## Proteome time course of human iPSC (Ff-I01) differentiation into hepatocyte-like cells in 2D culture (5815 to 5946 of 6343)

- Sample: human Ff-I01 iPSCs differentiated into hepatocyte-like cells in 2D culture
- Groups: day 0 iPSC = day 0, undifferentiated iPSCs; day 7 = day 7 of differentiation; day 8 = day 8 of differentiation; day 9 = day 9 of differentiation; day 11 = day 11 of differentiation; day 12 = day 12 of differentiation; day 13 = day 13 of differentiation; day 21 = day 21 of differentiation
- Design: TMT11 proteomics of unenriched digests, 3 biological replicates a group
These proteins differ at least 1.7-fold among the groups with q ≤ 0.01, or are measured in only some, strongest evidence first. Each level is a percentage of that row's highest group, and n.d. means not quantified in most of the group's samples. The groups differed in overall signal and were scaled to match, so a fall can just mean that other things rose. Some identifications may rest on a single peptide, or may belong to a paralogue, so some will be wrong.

| symbol | accession | name | day 0 iPSC | day 7 | day 8 | day 9 | day 11 | day 12 | day 13 | day 21 |
| --- | --- | --- | --- | --- | --- | --- | --- | --- | --- | --- |
| TMEM101 | Q96IK0 | Transmembrane protein 101 | 36 | 62 | 68 | 63 | 67 | 80 | 90 | 100 |
| ST13 | P50502 | Hsc70-interacting protein | 100 | 43 | 40 | 56 | 53 | 58 | 51 | 69 |
| WDR91 | C9J1X0 | WD repeat-containing protein 91 | 72 | 53 | 61 | 80 | 87 | 92 | 100 | 78 |
| GIT2 | Q14161 | ARF GTPase-activating protein GIT2 | 59 | 47 | 47 | 51 | 54 | 53 | 59 | 100 |
| LARP1B | Q659C4 | La-related protein 1B | 42 | 59 | 58 | 59 | 58 | 56 | 57 | 100 |
| TPST2 | O60704 | Protein-tyrosine sulfotransferase 2 | 49 | 69 | 82 | 69 | 75 | 79 | 100 | 51 |
| RMDN1 | Q96DB5 | Regulator of microtubule dynamics protein 1 | 46 | 81 | 70 | 61 | 67 | 73 | 100 | 100 |
| EIF4H | Q15056 | Eukaryotic translation initiation factor 4H | 100 | 50 | 43 | 57 | 55 | 51 | 50 | 46 |
| FBLL1 | A6NHQ2 | RNA 2'-O-methyltransferase FBLL1 | 75 | 100 | 92 | 95 | 82 | 74 | 67 | 54 |
| GUSB | P08236 | Beta-glucuronidase | 53 | 47 | 65 | 55 | 72 | 76 | 67 | 100 |
| EIF3A | Q14152 | Eukaryotic translation initiation factor 3 subunit A | 100 | 57 | 57 | 64 | 66 | 61 | 56 | 79 |
| CLDN6 | P56747 | Claudin-6 | 99 | 61 | 54 | 53 | 58 | 59 | 65 | 100 |
| HDDC3 | Q8N4P3 | Guanosine-3',5'-bis(diphosphate) 3'-pyrophosphohydrolase MESH1 | 54 | 57 | 56 | 47 | 45 | 45 | 43 | 100 |
| GSTM2 | E9PHN6 | Glutathione S-transferase Mu 2 | 100 | 52 | 55 | 62 | 48 | 48 | 36 | 65 |
| H3F3B | K7EK07 | Histone H3 | 50 | 50 | 53 | 85 | 93 | 100 | 59 | 78 |
| NDUFV1 | G3V0I5 | NADH dehydrogenase [ubiquinone] flavoprotein 1, mitochondrial | 50 | 67 | 67 | 53 | 58 | 70 | 81 | 100 |
| ZNF446 | M0R202 | Zinc finger protein 446 | 41 | 100 | 86 | 85 | 57 | 43 | 43 | 36 |
| UBE2M | P61081 | NEDD8-conjugating enzyme Ubc12 | 100 | 87 | 75 | 81 | 62 | 55 | 48 | 47 |
| NXT2 | Q9NPJ8 | NTF2-related export protein 2 | 100 | 88 | 79 | 78 | 69 | 57 | 63 | 52 |
| SVIP | Q8NHG7 | Small VCP/p97-interacting protein | 38 | 59 | 58 | 72 | 66 | 66 | 63 | 100 |
| BCAS3 | Q9H6U6 | BCAS3 microtubule associated cell migration factor | 100 | 73 | 80 | 82 | 77 | 79 | 72 | 42 |
| PRAF2 | O60831 | PRA1 family protein 2 | 40 | 74 | 100 | 78 | 74 | 79 | 61 | 61 |
| MED14 | O60244 | Mediator of RNA polymerase II transcription subunit 14 | 75 | 100 | 96 | 89 | 81 | 76 | 75 | 53 |
| NSFL1C | J3QK90 | NSFL1 cofactor p47 | 100 | 47 | 44 | 55 | 54 | 54 | 46 | 41 |
| RASA2 | Q15283 | Ras GTPase-activating protein 2 | 61 | 95 | 88 | 90 | 79 | 75 | 100 | 55 |
| ING4 | Q9UNL4 | Inhibitor of growth protein 4 | 86 | 97 | 96 | 100 | 73 | 51 | 55 | 51 |
| ARHGEF7 | B1ALK7 | Rho guanine nucleotide exchange factor 7 | 100 | 47 | 46 | 58 | 64 | 61 | 51 | 64 |
| MCM3AP | O60318 | Germinal-center associated nuclear protein | 71 | 97 | 100 | 85 | 80 | 80 | 73 | 49 |
| USP3 | H0YLB7 | Ubiquitin carboxyl-terminal hydrolase | 100 | 88 | 81 | 86 | 67 | 55 | 53 | 53 |
| PSMC3 | R4GNH3 | 26S proteasome regulatory subunit 6A | 100 | 73 | 63 | 65 | 66 | 54 | 52 | 70 |
| P4HTM | Q9NXG6 | Transmembrane prolyl 4-hydroxylase | 63 | 73 | 100 | 90 | 64 | 48 | 46 | 77 |
| TSPAN13 | O95857 | Tetraspanin-13 | 43 | 48 | 42 | 54 | 74 | 81 | 100 | 86 |
| MMADHC | F8WEC0 | Methylmalonic aciduria and homocystinuria type D protein, mitochondrial | 100 | 71 | 64 | 42 | 51 | 54 | 65 | 62 |
| SNX9 | Q9Y5X1 | Sorting nexin-9 | 80 | 49 | 57 | 63 | 68 | 79 | 86 | 100 |
| EPB41 | P11171 | Protein 4.1 | 100 | 90 | 81 | 91 | 82 | 61 | 57 | 49 |
| TCP11L1 | E9PJ55 | T-complex protein 11-like protein 1 | 58 | 63 | 57 | 55 | 46 | 52 | 52 | 100 |
| RPS21 | Q8WVC2 | 40S ribosomal protein S21 | 100 | 50 | 55 | 73 | 74 | 62 | 65 | 92 |
| EIF3L | B0QY89 | Eukaryotic translation initiation factor 3 subunit L | 100 | 59 | 53 | 64 | 63 | 60 | 57 | 76 |
| AFAP1 | Q8N556 | Actin filament-associated protein 1 | 65 | 100 | 83 | 65 | 62 | 51 | 51 | 65 |
| BTD | P43251 | Biotinidase | 48 | 58 | 81 | 82 | 93 | 76 | 100 | 82 |
| JARID2 | Q92833 | Protein Jumonji | 100 | 48 | 42 | 60 | 61 | 48 | 45 | 47 |
| HSPE1 | P61604 | 10 kDa heat shock protein, mitochondrial | 50 | 59 | 58 | 47 | 52 | 57 | 67 | 100 |
| MAST2 | Q6P0Q8 | Microtubule-associated serine/threonine-protein kinase 2 | 60 | 47 | 61 | 66 | 77 | 100 | 86 | 53 |
| RPL28 | P46779 | Large ribosomal subunit protein eL28 | 67 | 40 | 54 | 60 | 72 | 74 | 53 | 100 |
| PKN2 | Q16513 | Serine/threonine-protein kinase N2 | 55 | 73 | 68 | 61 | 61 | 62 | 70 | 100 |
| PAFAH1B2 | P68402 | Platelet-activating factor acetylhydrolase IB subunit alpha2 | 100 | 58 | 54 | 55 | 39 | 38 | 43 | 48 |
| USP39 | B9A018 | U4/U6.U5 tri-snRNP-associated protein 2 | 92 | 100 | 95 | 99 | 94 | 87 | 71 | 56 |
| ANKRD52 | Q8NB46 | Serine/threonine-protein phosphatase 6 regulatory ankyrin repeat subunit C | 100 | 42 | 53 | 49 | 56 | 62 | 53 | 51 |
| SUGP2 | M0R2Z9 | SURP and G-patch domain-containing protein 2 | 63 | 97 | 100 | 91 | 89 | 83 | 76 | 55 |
| SNX2 | O60749 | Sorting nexin-2 | 98 | 49 | 53 | 67 | 71 | 71 | 78 | 100 |
| HPS3 | Q969F9 | BLOC-2 complex member HPS3 | 84 | 51 | 65 | 66 | 72 | 75 | 72 | 100 |
| CNPY4 | Q8N129 | Protein canopy homolog 4 | 44 | 100 | 86 | 66 | 61 | 69 | 80 | 87 |
| ZNF768 | H3BS42 | Zinc finger protein 768 | 51 | 97 | 99 | 97 | 100 | 77 | 50 | 54 |
| FBL | P22087 | rRNA 2'-O-methyltransferase fibrillarin | 63 | 99 | 100 | 89 | 71 | 75 | 65 | 49 |
| SETD3 | Q86TU7 | Actin-histidine N-methyltransferase | 92 | 51 | 48 | 70 | 87 | 81 | 97 | 100 |
| RPL7 | P18124 | Large ribosomal subunit protein uL30 | 100 | 38 | 72 | 65 | 62 | 63 | 48 | 64 |
| NCBP2 | P52298 | Nuclear cap-binding protein subunit 2 | 91 | 100 | 87 | 87 | 79 | 69 | 66 | 45 |
| SLC45A4 | J3KQI8 | Solute carrier family 45 member 4 | 59 | 47 | 63 | 74 | 47 | 62 | 100 | 83 |
| RING1 | Q06587 | E3 ubiquitin-protein ligase RING1 | 46 | 100 | 95 | 87 | 67 | 56 | 55 | 44 |
| DENND10 | Q8TCE6 | DENN domain-containing protein 10 | 100 | 54 | 55 | 63 | 53 | 63 | 68 | 99 |
| ARHGEF1 | M0QZR4 | Rho guanine nucleotide exchange factor 1 | 91 | 100 | 92 | 90 | 63 | 57 | 61 | 75 |
| TRIP6 | Q15654 | Thyroid receptor-interacting protein 6 | 100 | 60 | 51 | 52 | 53 | 58 | 64 | 59 |
| ARFIP2 | P53365 | Arfaptin-2 | 54 | 70 | 60 | 56 | 62 | 69 | 70 | 100 |
| SDCBP | O00560 | Syntenin-1 | 60 | 95 | 100 | 85 | 63 | 66 | 80 | 49 |
| MAP4 | E7EVA0 | Microtubule-associated protein | 67 | 44 | 47 | 61 | 77 | 64 | 78 | 100 |
| TRA2A | Q13595 | Transformer-2 protein homolog alpha | 55 | 100 | 84 | 91 | 88 | 69 | 75 | 52 |
| DOCK6 | Q96HP0 | Dedicator of cytokinesis protein 6 | 54 | 76 | 83 | 70 | 86 | 95 | 100 | 61 |
| MYSM1 | Q5VVJ2 | Deubiquitinase MYSM1 | 98 | 64 | 100 | 83 | 64 | 66 | 45 | 37 |
| TAF3 | Q5VWG9 | Transcription initiation factor TFIID subunit 3 | 66 | 100 | 79 | 82 | 73 | 65 | 62 | 51 |
| MCU | Q8NE86 | Calcium uniporter protein, mitochondrial | 54 | 50 | 58 | 53 | 61 | 62 | 53 | 100 |
| NDUFS2 | O75306 | NADH dehydrogenase [ubiquinone] iron-sulfur protein 2, mitochondrial | 68 | 57 | 54 | 51 | 66 | 66 | 88 | 100 |
| HDHD5 | Q9BXW7 | Haloacid dehalogenase-like hydrolase domain-containing 5 | 92 | 100 | 84 | 63 | 61 | 64 | 59 | 47 |
| LCOR | Q96JN0 | Ligand-dependent corepressor | 57 | 100 | 79 | 83 | 69 | 62 | 61 | 40 |
| MFN1 | Q8IWA4 | Mitofusin-1 | 86 | 100 | 96 | 87 | 79 | 71 | 73 | 56 |
| MIF | P14174 | Macrophage migration inhibitory factor | 100 | 56 | 44 | 51 | 39 | 38 | 40 | 57 |
| TUBGCP6 | E7EQL8 | Gamma-tubulin complex component 6 | 100 | 48 | 54 | 62 | 64 | 59 | 61 | 58 |
| NDUFA13 | J3KN00 | NADH dehydrogenase [ubiquinone] 1 alpha subcomplex subunit 13 | 48 | 65 | 66 | 47 | 64 | 70 | 81 | 100 |
| MRI1 | Q9BV20 | Methylthioribose-1-phosphate isomerase | 100 | 55 | 50 | 51 | 40 | 47 | 38 | 58 |
| BAZ2A | J3QK86 | Bromodomain adjacent to zinc finger domain protein 2A | 41 | 82 | 100 | 75 | 71 | 62 | 71 | 39 |
| UTP20 | O75691 | Small subunit processome component 20 homolog | 73 | 100 | 98 | 84 | 87 | 97 | 72 | 44 |
| MSN | P26038 | Moesin | 100 | 43 | 41 | 65 | 55 | 69 | 61 | 57 |
| SIPA1L1 | O43166 | Signal-induced proliferation-associated 1-like protein 1 | 95 | 61 | 62 | 54 | 64 | 91 | 100 | 89 |
| DAB1 | O75553 | Disabled homolog 1 | 74 | 100 | 83 | 66 | 40 | 69 | 86 | 68 |
| TNPO2 | O14787 | Transportin-2 | 100 | 66 | 60 | 66 | 64 | 65 | 48 | 46 |
| INTS8 | Q75QN2 | Integrator complex subunit 8 | 63 | 100 | 95 | 95 | 80 | 73 | 72 | 56 |
| HS1BP3 | Q53T59 | HCLS1-binding protein 3 | 43 | 51 | 52 | 50 | 44 | 50 | 50 | 100 |
| CNOT3 | O75175 | CCR4-NOT transcription complex subunit 3 | 100 | 58 | 57 | 66 | 77 | 67 | 70 | 55 |
| DYNLRB1 | Q9NP97 | Dynein light chain roadblock-type 1 | 100 | 49 | 54 | 70 | 77 | 67 | 67 | 76 |
| COX11 | Q9Y6N1 | Cytochrome c oxidase assembly protein COX11, mitochondrial | 41 | 63 | 68 | 62 | 71 | 73 | 76 | 100 |
| ARHGEF18 | M0R150 | Rho guanine nucleotide exchange factor 18 | 80 | 53 | 53 | 57 | 53 | 59 | 56 | 100 |
| AIRIM | Q9NX04 | AFG2-interacting ribosome maturation factor | 100 | 78 | 89 | 83 | 84 | 70 | 54 | 46 |
| TAB2 | Q9NYJ8 | TGF-beta-activated kinase 1 and MAP3K7-binding protein 2 | 100 | 68 | 65 | 71 | 65 | 65 | 65 | 54 |
| STX6 | O43752 | Syntaxin-6 | 100 | 80 | 85 | 85 | 66 | 60 | 61 | 46 |
| RPS3 | P23396 | Small ribosomal subunit protein uS3 | 100 | 56 | 65 | 63 | 66 | 60 | 51 | 82 |
| MTG1 | Q9BT17 | Mitochondrial ribosome-associated GTPase 1 | 69 | 56 | 58 | 52 | 77 | 100 | 94 | 94 |
| NGLY1 | Q96IV0 | Peptide-N(4)-(N-acetyl-beta-glucosaminyl)asparagine amidase | 100 | 55 | 57 | 59 | 53 | 63 | 66 | 53 |
| CHD1L | Q86WJ1 | Chromodomain-helicase-DNA-binding protein 1-like | 100 | 57 | 70 | 80 | 92 | 83 | 68 | 48 |
| GCLC | P48506 | Glutamate--cysteine ligase catalytic subunit | 98 | 49 | 53 | 58 | 60 | 95 | 88 | 100 |
| UGCG | Q16739 | Ceramide glucosyltransferase | 55 | 40 | 52 | 65 | 73 | 100 | 91 | 63 |
| PPP4R2 | Q9NY27 | Serine/threonine-protein phosphatase 4 regulatory subunit 2 | 100 | 88 | 80 | 90 | 79 | 61 | 61 | 52 |
| TEFM | Q96QE5 | Transcription elongation factor, mitochondrial | 44 | 68 | 67 | 53 | 59 | 69 | 77 | 100 |
| CCNL2 | Q96S94 | Cyclin-L2 | 98 | 96 | 85 | 100 | 77 | 72 | 64 | 57 |
| EML3 | B7WPE2 | Echinoderm microtubule-associated protein-like 3 | 91 | 84 | 100 | 90 | 75 | 65 | 54 | 60 |
| NOP14 | P78316 | Nucleolar protein 14 | 75 | 100 | 88 | 69 | 74 | 67 | 63 | 51 |
| PSMD13 | Q9UNM6 | 26S proteasome non-ATPase regulatory subunit 13 | 100 | 72 | 64 | 67 | 64 | 55 | 53 | 69 |
| TMEM131L | A2VDJ0 | Transmembrane protein 131-like | 53 | 100 | 91 | 81 | 89 | 61 | 58 | 49 |
| ATE1 | F5GXE4 | Arginyl-tRNA--protein transferase 1 | 96 | 50 | 51 | 63 | 64 | 68 | 62 | 100 |
| BTF3L4 | Q96K17 | Transcription factor BTF3 homolog 4 | 100 | 44 | 47 | 66 | 62 | 44 | 46 | 50 |
| NDUFB11 | Q9NX14 | NADH dehydrogenase [ubiquinone] 1 beta subcomplex subunit 11, mitochondrial | 50 | 53 | 55 | 53 | 66 | 79 | 81 | 100 |
| NCK2 | O43639 | Cytoplasmic protein NCK2 | 90 | 56 | 50 | 60 | 55 | 58 | 61 | 100 |
| MRPS11 | P82912 | Small ribosomal subunit protein uS11m | 47 | 84 | 81 | 66 | 70 | 86 | 88 | 100 |
| ATP6V1F | Q16864 | V-type proton ATPase subunit F | 53 | 77 | 88 | 80 | 73 | 74 | 92 | 100 |
| SAP130 | Q9H0E3 | Histone deacetylase complex subunit SAP130 | 81 | 100 | 76 | 82 | 68 | 57 | 45 | 63 |
| MB21D2 | Q8IYB1 | Nucleotidyltransferase MB21D2 | 63 | 70 | 67 | 62 | 67 | 80 | 100 | 52 |
| NOP53 | Q9NZM5 | Ribosome biogenesis protein NOP53 | 100 | 79 | 62 | 42 | 45 | 48 | 58 | 61 |
| MAP3K1 | Q13233 | Mitogen-activated protein kinase kinase kinase 1 | 73 | 64 | 64 | 70 | 92 | 100 | 87 | 41 |
| PSMD11 | O00231 | 26S proteasome non-ATPase regulatory subunit 11 | 100 | 72 | 64 | 67 | 63 | 54 | 53 | 70 |
| MICU1 | H9KVB8 | Calcium uptake protein 1, mitochondrial | 50 | 52 | 58 | 51 | 60 | 62 | 72 | 100 |
| ZNF627 | Q7L945 | Zinc finger protein 627 | 41 | 82 | 92 | 86 | 100 | 72 | 55 | 45 |
| POP4 | K7EQV2 | Ribonuclease P protein subunit p29 | 84 | 86 | 100 | 99 | 88 | 85 | 78 | 53 |
| WARS2 | Q9UGM6 | Tryptophan--tRNA ligase, mitochondrial | 49 | 83 | 74 | 64 | 65 | 71 | 97 | 100 |
| EEF1G | P26641 | Elongation factor 1-gamma | 83 | 61 | 64 | 66 | 64 | 57 | 60 | 100 |
| CNOT10 | Q9H9A5 | CCR4-NOT transcription complex subunit 10 | 100 | 55 | 57 | 60 | 67 | 69 | 66 | 75 |
| ELMO2 | Q5JVZ5 | Engulfment and cell motility protein 2 | 91 | 52 | 49 | 59 | 77 | 86 | 100 | 99 |
| AIP | O00170 | AH receptor-interacting protein | 100 | 61 | 55 | 61 | 57 | 52 | 50 | 94 |
| TBC1D2B | Q9UPU7 | TBC1 domain family member 2B | 100 | 59 | 58 | 62 | 42 | 43 | 56 | 85 |
| COA7 | Q96BR5 | Cytochrome c oxidase assembly factor 7 | 89 | 100 | 71 | 57 | 59 | 49 | 65 | 50 |
| MTFP1 | Q9UDX5 | Mitochondrial fission process protein 1 | 47 | 69 | 68 | 51 | 41 | 56 | 60 | 100 |
| TBC1D22A | Q8WUA7 | TBC1 domain family member 22A | 87 | 52 | 50 | 66 | 72 | 73 | 75 | 100 |
| SNAPC3 | Q5T282 | snRNA-activating protein complex subunit 3 | 100 | 93 | 85 | 79 | 69 | 64 | 53 | 51 |
| VPS4A | Q9UN37 | Vacuolar protein sorting-associated protein 4A | 100 | 75 | 77 | 84 | 72 | 68 | 51 | 48 |
| UNC119 | Q13432 | Protein unc-119 homolog A | 100 | 69 | 75 | 67 | 66 | 78 | 72 | 52 |